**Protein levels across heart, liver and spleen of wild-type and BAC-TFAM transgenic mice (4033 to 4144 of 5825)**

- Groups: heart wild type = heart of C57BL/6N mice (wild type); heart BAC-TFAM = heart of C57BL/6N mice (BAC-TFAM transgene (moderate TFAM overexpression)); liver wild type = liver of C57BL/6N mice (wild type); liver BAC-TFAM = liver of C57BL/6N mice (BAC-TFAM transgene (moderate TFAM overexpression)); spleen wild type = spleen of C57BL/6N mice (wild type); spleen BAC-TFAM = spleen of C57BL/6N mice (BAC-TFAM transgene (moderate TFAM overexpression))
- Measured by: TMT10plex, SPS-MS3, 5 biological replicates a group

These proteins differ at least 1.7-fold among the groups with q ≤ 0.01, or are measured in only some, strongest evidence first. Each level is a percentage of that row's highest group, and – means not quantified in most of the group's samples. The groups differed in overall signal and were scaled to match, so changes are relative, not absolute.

- Rnf169 (E3 ubiquitin-protein ligase RNF169) [E9Q7F2] — heart wild type = –, heart BAC-TFAM = –, liver wild type = 25, liver BAC-TFAM = 26, spleen wild type = 96, spleen BAC-TFAM = 100
- Etf1 (Eukaryotic peptide chain release factor subunit 1) [Q8BWY3] — heart wild type = 28, heart BAC-TFAM = 27, liver wild type = 44, liver BAC-TFAM = 59, spleen wild type = 100, spleen BAC-TFAM = 97
- Sf3b5 (Splicing factor 3B subunit 5) [Q923D4] — heart wild type = 37, heart BAC-TFAM = 38, liver wild type = 47, liver BAC-TFAM = 55, spleen wild type = 94, spleen BAC-TFAM = 100
- Arl1 (ADP-ribosylation factor-like protein 1) [P61211] — heart wild type = 100, heart BAC-TFAM = 92, liver wild type = 35, liver BAC-TFAM = 38, spleen wild type = 24, spleen BAC-TFAM = 26
- Ggh (Gamma-glutamyl hydrolase) [Q9Z0L8] — heart wild type = 23, heart BAC-TFAM = 24, liver wild type = 47, liver BAC-TFAM = 50, spleen wild type = 91, spleen BAC-TFAM = 100
- Rb1cc1 (RB1-inducible coiled-coil protein 1) [Q9ESK9] — heart wild type = 74, heart BAC-TFAM = 74, liver wild type = 40, liver BAC-TFAM = 42, spleen wild type = 92, spleen BAC-TFAM = 100
- Hspa4 (Heat shock 70 kDa protein 4) [Q61316] — heart wild type = 100, heart BAC-TFAM = 95, liver wild type = 61, liver BAC-TFAM = 55, spleen wild type = 46, spleen BAC-TFAM = 46
- Naa50 (N-alpha-acetyltransferase 50) [Q6PGB6] — heart wild type = 47, heart BAC-TFAM = 50, liver wild type = 100, liver BAC-TFAM = 98, spleen wild type = 53, spleen BAC-TFAM = 51
- Mrpl46 (Large ribosomal subunit protein mL46) [Q9EQI8] — heart wild type = 99, heart BAC-TFAM = 100, liver wild type = 39, liver BAC-TFAM = 40, spleen wild type = 38, spleen BAC-TFAM = 41
- Cpn1 (Carboxypeptidase N catalytic chain) [Q9JJN5] — heart wild type = 88, heart BAC-TFAM = 100, liver wild type = 84, liver BAC-TFAM = 73, spleen wild type = 38, spleen BAC-TFAM = 33
- Nrbp2 (Nuclear receptor-binding protein 2) [Q91V36] — heart wild type = 100, heart BAC-TFAM = 99, liver wild type = 33, liver BAC-TFAM = 36, spleen wild type = –, spleen BAC-TFAM = –
- Utrn (Utrophin) [E9Q6R7] — heart wild type = 99, heart BAC-TFAM = 100, liver wild type = 90, liver BAC-TFAM = 85, spleen wild type = 42, spleen BAC-TFAM = 46
- Plrg1 (Pleiotropic regulator 1) [Q922V4] — heart wild type = 29, heart BAC-TFAM = 30, liver wild type = 39, liver BAC-TFAM = 38, spleen wild type = 92, spleen BAC-TFAM = 100
- Ddx19a (ATP-dependent RNA helicase DDX19A) [Q61655] — heart wild type = 41, heart BAC-TFAM = 40, liver wild type = 100, liver BAC-TFAM = 87, spleen wild type = 91, spleen BAC-TFAM = 85
- Ciapin1 (Anamorsin) [Q8WTY4] — heart wild type = 96, heart BAC-TFAM = 100, liver wild type = 42, liver BAC-TFAM = 36, spleen wild type = 63, spleen BAC-TFAM = 56
- Cd2bp2 (CD2 antigen cytoplasmic tail-binding protein 2) [Q9CWK3] — heart wild type = 29, heart BAC-TFAM = 26, liver wild type = 37, liver BAC-TFAM = 32, spleen wild type = 100, spleen BAC-TFAM = 94
- Cdc73 (Parafibromin) [Q8JZM7] — heart wild type = 46, heart BAC-TFAM = 46, liver wild type = 37, liver BAC-TFAM = 34, spleen wild type = 100, spleen BAC-TFAM = 93
- Trappc13 (Trafficking protein particle complex subunit 13) [Q3TIR1] — heart wild type = 28, heart BAC-TFAM = 28, liver wild type = 36, liver BAC-TFAM = 46, spleen wild type = 100, spleen BAC-TFAM = 93
- Aqp1 (Aquaporin-1) [Q02013] — heart wild type = 89, heart BAC-TFAM = 100, liver wild type = 21, liver BAC-TFAM = 20, spleen wild type = 23, spleen BAC-TFAM = 20
- Pik3c3 (Phosphatidylinositol 3-kinase catalytic subunit type 3) [Q6PF93] — heart wild type = 33, heart BAC-TFAM = 36, liver wild type = 41, liver BAC-TFAM = 43, spleen wild type = 90, spleen BAC-TFAM = 100
- Cdc37l1 (Hsp90 co-chaperone Cdc37-like 1) [Q9CZP7] — heart wild type = 100, heart BAC-TFAM = 91, liver wild type = 59, liver BAC-TFAM = 62, spleen wild type = 42, spleen BAC-TFAM = 41
- Nit1 (Deaminated glutathione amidase) [Q8VDK1] — heart wild type = 88, heart BAC-TFAM = 100, liver wild type = 89, liver BAC-TFAM = 90, spleen wild type = 32, spleen BAC-TFAM = 32
- Dctn2 (Dynactin subunit 2) [Q99KJ8] — heart wild type = 100, heart BAC-TFAM = 96, liver wild type = 28, liver BAC-TFAM = 27, spleen wild type = 50, spleen BAC-TFAM = 46
- Inpp5f (Phosphatidylinositide phosphatase SAC2) [Q8CDA1] — heart wild type = –, heart BAC-TFAM = –, liver wild type = 37, liver BAC-TFAM = 37, spleen wild type = 97, spleen BAC-TFAM = 100
- Robo4 (Roundabout homolog 4) [Q8C310] — heart wild type = 97, heart BAC-TFAM = 100, liver wild type = 29, liver BAC-TFAM = 28, spleen wild type = –, spleen BAC-TFAM = –
- Rxra (Retinoic acid receptor RXR-alpha) [P28700] — heart wild type = 48, heart BAC-TFAM = 46, liver wild type = 95, liver BAC-TFAM = 100, spleen wild type = 32, spleen BAC-TFAM = 34
- Pfdn1 (Prefoldin subunit 1) [Q9CWM4] — heart wild type = 100, heart BAC-TFAM = 98, liver wild type = 31, liver BAC-TFAM = 27, spleen wild type = 60, spleen BAC-TFAM = 51
- Pbdc1 (Protein PBDC1) [Q9D0B6] — heart wild type = 82, heart BAC-TFAM = 87, liver wild type = 31, liver BAC-TFAM = 35, spleen wild type = 96, spleen BAC-TFAM = 100
- Hnrnpdl (Heterogeneous nuclear ribonucleoprotein D-like) [Q9Z130] — heart wild type = 50, heart BAC-TFAM = 49, liver wild type = 26, liver BAC-TFAM = 22, spleen wild type = 90, spleen BAC-TFAM = 100
- Nrbf2 (Nuclear receptor-binding factor 2) [Q8VCQ3] — heart wild type = –, heart BAC-TFAM = –, liver wild type = 100, liver BAC-TFAM = 91, spleen wild type = 38, spleen BAC-TFAM = 39
- Ptms (Parathymosin) [Q9D0J8] — heart wild type = 31, heart BAC-TFAM = 28, liver wild type = 100, liver BAC-TFAM = 94, spleen wild type = 40, spleen BAC-TFAM = 29
- Enpp5 (Ectonucleotide pyrophosphatase/phosphodiesterase family member 5) [Q9EQG7] — heart wild type = –, heart BAC-TFAM = –, liver wild type = 23, liver BAC-TFAM = 38, spleen wild type = 100, spleen BAC-TFAM = 97
- Zfp809 (Zinc finger protein 809) [G3X9G7] — heart wild type = –, heart BAC-TFAM = –, liver wild type = 12, liver BAC-TFAM = 15, spleen wild type = 89, spleen BAC-TFAM = 100
- Thumpd3 (tRNA (guanine(6)-N(2))-methyltransferase THUMP3) [P97770] — heart wild type = 39, heart BAC-TFAM = 39, liver wild type = 63, liver BAC-TFAM = 68, spleen wild type = 93, spleen BAC-TFAM = 100
- Zzef1 (Zinc finger ZZ-type and EF-hand domain-containing protein 1) [Q5SSH7] — heart wild type = –, heart BAC-TFAM = –, liver wild type = 30, liver BAC-TFAM = 36, spleen wild type = 97, spleen BAC-TFAM = 100
- Mtpn (Myotrophin) [P62774] — heart wild type = 24, heart BAC-TFAM = 29, liver wild type = 93, liver BAC-TFAM = 100, spleen wild type = 40, spleen BAC-TFAM = 56
- Gab1 (GRB2-associated-binding protein 1) [Q9QYY0] — heart wild type = 71, heart BAC-TFAM = 64, liver wild type = 100, liver BAC-TFAM = 99, spleen wild type = 29, spleen BAC-TFAM = 32
- Psmd11 (26S proteasome non-ATPase regulatory subunit 11) [Q8BG32] — heart wild type = 92, heart BAC-TFAM = 100, liver wild type = 74, liver BAC-TFAM = 75, spleen wild type = 37, spleen BAC-TFAM = 39
- Sfr1 (Swi5-dependent recombination DNA repair protein 1 homolog) [Q8BP27] — heart wild type = 38, heart BAC-TFAM = 42, liver wild type = 100, liver BAC-TFAM = 94, spleen wild type = 44, spleen BAC-TFAM = 48
- Prelp (Prolargin) [Q9JK53] — heart wild type = 100, heart BAC-TFAM = 97, liver wild type = 33, liver BAC-TFAM = 35, spleen wild type = 46, spleen BAC-TFAM = 43
- Mri1 (Methylthioribose-1-phosphate isomerase) [Q9CQT1] — heart wild type = 99, heart BAC-TFAM = 100, liver wild type = 49, liver BAC-TFAM = 52, spleen wild type = 42, spleen BAC-TFAM = 42
- Enpp1 (Ectonucleotide pyrophosphatase/phosphodiesterase family member 1) [P06802] — heart wild type = –, heart BAC-TFAM = –, liver wild type = 89, liver BAC-TFAM = 100, spleen wild type = 27, spleen BAC-TFAM = 27
- Arhgap26 (Rho GTPase-activating protein 26) [Q6ZQ82] — heart wild type = 93, heart BAC-TFAM = 100, liver wild type = –, liver BAC-TFAM = –, spleen wild type = 36, spleen BAC-TFAM = 38
- Rpl13a (Large ribosomal subunit protein uL13) [P19253] — heart wild type = 94, heart BAC-TFAM = 100, liver wild type = 85, liver BAC-TFAM = 82, spleen wild type = 44, spleen BAC-TFAM = 43
- Abcb1a (ATP-dependent translocase ABCB1) [P21447] — heart wild type = 98, heart BAC-TFAM = 98, liver wild type = 34, liver BAC-TFAM = 24, spleen wild type = 89, spleen BAC-TFAM = 100
- Zbtb4 (Zinc finger and BTB domain-containing protein 4) [Q5F293] — heart wild type = 28, heart BAC-TFAM = 26, liver wild type = –, liver BAC-TFAM = –, spleen wild type = 81, spleen BAC-TFAM = 100
- Mea1 (Male-enhanced antigen 1) [Q64327] — heart wild type = 97, heart BAC-TFAM = 100, liver wild type = 30, liver BAC-TFAM = 27, spleen wild type = 94, spleen BAC-TFAM = 89
- Clint1 (Clathrin interactor 1) [Q99KN9] — heart wild type = 42, heart BAC-TFAM = 48, liver wild type = 100, liver BAC-TFAM = 96, spleen wild type = 42, spleen BAC-TFAM = 42
- Fbxo38 (F-box only protein 38) [Q8BMI0] — heart wild type = –, heart BAC-TFAM = –, liver wild type = 36, liver BAC-TFAM = 38, spleen wild type = 93, spleen BAC-TFAM = 100
- Arih2 (E3 ubiquitin-protein ligase ARIH2) [Q9Z1K6] — heart wild type = 76, heart BAC-TFAM = 100, liver wild type = 43, liver BAC-TFAM = 43, spleen wild type = 34, spleen BAC-TFAM = 37
- Apoa2 (Apolipoprotein A-II) [P09813] — heart wild type = 100, heart BAC-TFAM = 73, liver wild type = 94, liver BAC-TFAM = 87, spleen wild type = 18, spleen BAC-TFAM = 17
- Hpx (Hemopexin) [Q91X72] — heart wild type = 100, heart BAC-TFAM = 100, liver wild type = 68, liver BAC-TFAM = 71, spleen wild type = 24, spleen BAC-TFAM = 27
- Creld2 (Protein disulfide isomerase Creld2) [Q9CYA0] — heart wild type = 37, heart BAC-TFAM = 36, liver wild type = 91, liver BAC-TFAM = 83, spleen wild type = 100, spleen BAC-TFAM = 93
- Med1 (Mediator of RNA polymerase II transcription subunit 1) [Q925J9] — heart wild type = –, heart BAC-TFAM = –, liver wild type = 28, liver BAC-TFAM = 29, spleen wild type = 92, spleen BAC-TFAM = 100
- Tomm5 (Mitochondrial import receptor subunit TOM5 homolog) [B1AXP6] — heart wild type = 85, heart BAC-TFAM = 100, liver wild type = 17, liver BAC-TFAM = 18, spleen wild type = 16, spleen BAC-TFAM = 14
- Emc1 (ER membrane protein complex subunit 1) [Q8C7X2] — heart wild type = 28, heart BAC-TFAM = 34, liver wild type = 97, liver BAC-TFAM = 100, spleen wild type = 21, spleen BAC-TFAM = 26
- Appl1 (DCC-interacting protein 13-alpha) [Q8K3H0] — heart wild type = 99, heart BAC-TFAM = 100, liver wild type = 40, liver BAC-TFAM = 40, spleen wild type = 50, spleen BAC-TFAM = 52
- Rabep2 (Rab GTPase-binding effector protein 2) [Q91WG2] — heart wild type = 36, heart BAC-TFAM = 37, liver wild type = 51, liver BAC-TFAM = 43, spleen wild type = 100, spleen BAC-TFAM = 98
- Tnrc6c (Trinucleotide repeat-containing gene 6C protein) [Q3UHC0] — heart wild type = 39, heart BAC-TFAM = 42, liver wild type = 43, liver BAC-TFAM = 38, spleen wild type = 97, spleen BAC-TFAM = 100
- Itpr2 (Inositol 1,4,5-trisphosphate-gated calcium channel ITPR2) [Q9Z329] — heart wild type = –, heart BAC-TFAM = –, liver wild type = 30, liver BAC-TFAM = 33, spleen wild type = 86, spleen BAC-TFAM = 100
- Srsf1 (Serine/arginine-rich splicing factor 1) [Q6PDM2] — heart wild type = 93, heart BAC-TFAM = 100, liver wild type = 80, liver BAC-TFAM = 80, spleen wild type = 42, spleen BAC-TFAM = 46
- Nisch (Nischarin) [Q80TM9] — heart wild type = 36, heart BAC-TFAM = 47, liver wild type = 43, liver BAC-TFAM = 43, spleen wild type = 97, spleen BAC-TFAM = 100
- S100a8 (Protein S100-A8) [P27005] — heart wild type = 17, heart BAC-TFAM = 12, liver wild type = 43, liver BAC-TFAM = 41, spleen wild type = 100, spleen BAC-TFAM = 89
- Arid5b (AT-rich interactive domain-containing protein 5B) [Q8BM75] — heart wild type = –, heart BAC-TFAM = –, liver wild type = 10, liver BAC-TFAM = 10, spleen wild type = 96, spleen BAC-TFAM = 100
- Abcf3 (ATP-binding cassette sub-family F member 3) [Q8K268] — heart wild type = 60, heart BAC-TFAM = 93, liver wild type = 92, liver BAC-TFAM = 100, spleen wild type = 23, spleen BAC-TFAM = 22
- Esd (S-formylglutathione hydrolase) [Q9R0P3] — heart wild type = 41, heart BAC-TFAM = 42, liver wild type = 79, liver BAC-TFAM = 100, spleen wild type = 24, spleen BAC-TFAM = 20
- Uap1 (UDP-N-acetylhexosamine pyrophosphorylase) [Q91YN5] — heart wild type = 82, heart BAC-TFAM = 65, liver wild type = 73, liver BAC-TFAM = 100, spleen wild type = 31, spleen BAC-TFAM = 28
- Ppp2r1a (Serine/threonine-protein phosphatase 2A 65 kDa regulatory subunit A alpha isoform) [Q76MZ3] — heart wild type = 100, heart BAC-TFAM = 100, liver wild type = 56, liver BAC-TFAM = 57, spleen wild type = 43, spleen BAC-TFAM = 44
- Fhip1b (FHF complex subunit HOOK-interacting protein 1B) [Q3U2I3] — heart wild type = 100, heart BAC-TFAM = 92, liver wild type = 84, liver BAC-TFAM = 86, spleen wild type = 46, spleen BAC-TFAM = 41
- Rdh12 (Retinol dehydrogenase 12) [Q8BYK4] — heart wild type = 55, heart BAC-TFAM = 74, liver wild type = 17, liver BAC-TFAM = 23, spleen wild type = 69, spleen BAC-TFAM = 100
- Pdlim1 (PDZ and LIM domain protein 1) [O70400] — heart wild type = 100, heart BAC-TFAM = 99, liver wild type = 61, liver BAC-TFAM = 60, spleen wild type = 34, spleen BAC-TFAM = 35
- Sdf4 (45 kDa calcium-binding protein) [Q61112] — heart wild type = 88, heart BAC-TFAM = 82, liver wild type = 94, liver BAC-TFAM = 100, spleen wild type = 42, spleen BAC-TFAM = 41
- Numa1 (Nuclear mitotic apparatus protein 1) [E9Q7G0] — heart wild type = 50, heart BAC-TFAM = 50, liver wild type = 35, liver BAC-TFAM = 35, spleen wild type = 97, spleen BAC-TFAM = 100
- Mecr (Enoyl-[acyl-carrier-protein] reductase, mitochondrial) [Q9DCS3] — heart wild type = 100, heart BAC-TFAM = 95, liver wild type = 70, liver BAC-TFAM = 68, spleen wild type = 39, spleen BAC-TFAM = 39
- Tbc1d5 (TBC1 domain family member 5) [Q80XQ2] — heart wild type = 82, heart BAC-TFAM = 75, liver wild type = 42, liver BAC-TFAM = 40, spleen wild type = 95, spleen BAC-TFAM = 100
- Pnn (Pinin) [O35691] — heart wild type = 39, heart BAC-TFAM = 39, liver wild type = 58, liver BAC-TFAM = 55, spleen wild type = 100, spleen BAC-TFAM = 96
- Rsbn1l (Round spermatid basic protein 1-like) [D3Z0K6] — heart wild type = 29, heart BAC-TFAM = 40, liver wild type = –, liver BAC-TFAM = –, spleen wild type = 96, spleen BAC-TFAM = 100
- Tgtp2/Tgtp1 (T-cell-specific guanine nucleotide triphosphate-binding protein 2) [Q3T9E4] — heart wild type = –, heart BAC-TFAM = –, liver wild type = 14, liver BAC-TFAM = 22, spleen wild type = 89, spleen BAC-TFAM = 100
- Stab1 (Stabilin-1) [Q8R4Y4] — heart wild type = 63, heart BAC-TFAM = 47, liver wild type = 97, liver BAC-TFAM = 100, spleen wild type = 29, spleen BAC-TFAM = 28
- Mrps25 (Small ribosomal subunit protein mS25) [Q9D125] — heart wild type = 79, heart BAC-TFAM = 100, liver wild type = 33, liver BAC-TFAM = 34, spleen wild type = 28, spleen BAC-TFAM = 29
- Ppp2r5a (Serine/threonine-protein phosphatase 2A 56 kDa regulatory subunit alpha isoform) [Q6PD03] — heart wild type = 85, heart BAC-TFAM = 100, liver wild type = 37, liver BAC-TFAM = 42, spleen wild type = 31, spleen BAC-TFAM = 33
- Tial1 (Nucleolysin TIAR) [P70318] — heart wild type = 34, heart BAC-TFAM = 39, liver wild type = 100, liver BAC-TFAM = 99, spleen wild type = 40, spleen BAC-TFAM = 41
- Gga1 (ADP-ribosylation factor-binding protein GGA1) [Q8R0H9] — heart wild type = 37, heart BAC-TFAM = 37, liver wild type = 34, liver BAC-TFAM = 31, spleen wild type = 100, spleen BAC-TFAM = 97
- Selp (P-selectin) [Q01102] — heart wild type = 23, heart BAC-TFAM = 27, liver wild type = –, liver BAC-TFAM = –, spleen wild type = 100, spleen BAC-TFAM = 97
- Fth1 (Ferritin heavy chain) [P09528] — heart wild type = 58, heart BAC-TFAM = 61, liver wild type = 34, liver BAC-TFAM = 28, spleen wild type = 100, spleen BAC-TFAM = 98
- Cavin3 (Caveolae-associated protein 3) [Q91VJ2] — heart wild type = 100, heart BAC-TFAM = 94, liver wild type = 53, liver BAC-TFAM = 66, spleen wild type = 30, spleen BAC-TFAM = 31
- Gna13 (Guanine nucleotide-binding protein subunit alpha-13) [P27601] — heart wild type = 40, heart BAC-TFAM = 49, liver wild type = 30, liver BAC-TFAM = 30, spleen wild type = 88, spleen BAC-TFAM = 100
- Larp1b (La ribonucleoprotein 1B) [Q3TQS1] — heart wild type = 29, heart BAC-TFAM = 34, liver wild type = 100, liver BAC-TFAM = 82, spleen wild type = –, spleen BAC-TFAM = –
- Fkbp4 (Peptidyl-prolyl cis-trans isomerase FKBP4) [P30416] — heart wild type = 56, heart BAC-TFAM = 53, liver wild type = 92, liver BAC-TFAM = 100, spleen wild type = 49, spleen BAC-TFAM = 43
- Znf830 (Zinc finger protein 830) [Q8R1N0] — heart wild type = 26, heart BAC-TFAM = 27, liver wild type = 41, liver BAC-TFAM = 45, spleen wild type = 100, spleen BAC-TFAM = 85
- Hspa4l (Heat shock 70 kDa protein 4L) [P48722] — heart wild type = 100, heart BAC-TFAM = 94, liver wild type = 52, liver BAC-TFAM = 41, spleen wild type = 41, spleen BAC-TFAM = 38
- Lancl2 (LanC-like protein 2) [Q9JJK2] — heart wild type = 59, heart BAC-TFAM = 65, liver wild type = 33, liver BAC-TFAM = 35, spleen wild type = 100, spleen BAC-TFAM = 90
- Dgat2 (Diacylglycerol O-acyltransferase 2) [Q9DCV3] — heart wild type = 100, heart BAC-TFAM = 62, liver wild type = 28, liver BAC-TFAM = 25, spleen wild type = –, spleen BAC-TFAM = –
- Rrbp1 (Ribosome-binding protein 1) [Q99PL5] — heart wild type = 28, heart BAC-TFAM = 22, liver wild type = 100, liver BAC-TFAM = 78, spleen wild type = 41, spleen BAC-TFAM = 41
- Ibtk (Inhibitor of Bruton tyrosine kinase) [Q6ZPR6] — heart wild type = –, heart BAC-TFAM = –, liver wild type = 100, liver BAC-TFAM = 95, spleen wild type = 35, spleen BAC-TFAM = 39
- Yme1l1 (ATP-dependent zinc metalloprotease YME1L1) [O88967] — heart wild type = 36, heart BAC-TFAM = 43, liver wild type = 100, liver BAC-TFAM = 95, spleen wild type = 56, spleen BAC-TFAM = 63
- Ddah2 (Putative hydrolase DDAH2) [Q99LD8] — heart wild type = 100, heart BAC-TFAM = 94, liver wild type = 37, liver BAC-TFAM = 43, spleen wild type = 41, spleen BAC-TFAM = 46
- Plod1 (Procollagen-lysine,2-oxoglutarate 5-dioxygenase 1) [Q9R0E2] — heart wild type = 90, heart BAC-TFAM = 100, liver wild type = 37, liver BAC-TFAM = 39, spleen wild type = 39, spleen BAC-TFAM = 35
- Vti1a (Vesicle transport through interaction with t-SNAREs homolog 1A) [O89116] — heart wild type = 75, heart BAC-TFAM = 100, liver wild type = 39, liver BAC-TFAM = 43, spleen wild type = 26, spleen BAC-TFAM = 28
- Mug1 (Murinoglobulin-1) [P28665] — heart wild type = 98, heart BAC-TFAM = 100, liver wild type = 58, liver BAC-TFAM = 57, spleen wild type = 19, spleen BAC-TFAM = 21
- Tsc22d2 (TSC22 domain family protein 2) [E9Q7M2] — heart wild type = 90, heart BAC-TFAM = 100, liver wild type = 29, liver BAC-TFAM = 30, spleen wild type = 53, spleen BAC-TFAM = 55
- Ywhag (14-3-3 protein gamma) [P61982] — heart wild type = 88, heart BAC-TFAM = 100, liver wild type = 44, liver BAC-TFAM = 47, spleen wild type = 36, spleen BAC-TFAM = 35
- Stard5 (StAR-related lipid transfer protein 5) [Q9EPQ7] — heart wild type = –, heart BAC-TFAM = –, liver wild type = 98, liver BAC-TFAM = 100, spleen wild type = 34, spleen BAC-TFAM = 35
- Eif2ak2 (Interferon-induced, double-stranded RNA-activated protein kinase) [Q03963] — heart wild type = 36, heart BAC-TFAM = 22, liver wild type = 95, liver BAC-TFAM = 100, spleen wild type = 83, spleen BAC-TFAM = 82
- Bltp3a (Bridge-like lipid transfer protein family member 3A) [B2KF50] — heart wild type = 53, heart BAC-TFAM = 46, liver wild type = 100, liver BAC-TFAM = 93, spleen wild type = 19, spleen BAC-TFAM = 21
- Gtpbp8 (GTP-binding protein 8) [Q9CY28] — heart wild type = 40, heart BAC-TFAM = 33, liver wild type = 81, liver BAC-TFAM = 100, spleen wild type = 22, spleen BAC-TFAM = 19
- Slk (STE20-like serine/threonine-protein kinase) [O54988] — heart wild type = 99, heart BAC-TFAM = 100, liver wild type = 46, liver BAC-TFAM = 43, spleen wild type = 61, spleen BAC-TFAM = 58
- Nav1 (Neuron navigator 1) [Q8CH77] — heart wild type = 29, heart BAC-TFAM = 32, liver wild type = –, liver BAC-TFAM = –, spleen wild type = 100, spleen BAC-TFAM = 85
- Mrtfb (Myocardin-related transcription factor B) [P59759] — heart wild type = 41, heart BAC-TFAM = 42, liver wild type = 100, liver BAC-TFAM = 99, spleen wild type = 52, spleen BAC-TFAM = 49
- Gorasp2 (Golgi reassembly-stacking protein 2) [Q99JX3] — heart wild type = 33, heart BAC-TFAM = 41, liver wild type = 100, liver BAC-TFAM = 98, spleen wild type = 61, spleen BAC-TFAM = 67
- Smc1a (Structural maintenance of chromosomes protein 1A) [Q9CU62] — heart wild type = 42, heart BAC-TFAM = 45, liver wild type = 47, liver BAC-TFAM = 46, spleen wild type = 98, spleen BAC-TFAM = 100
- Pex19 (Peroxisomal biogenesis factor 19) [Q8VCI5] — heart wild type = 87, heart BAC-TFAM = 100, liver wild type = 67, liver BAC-TFAM = 66, spleen wild type = 35, spleen BAC-TFAM = 34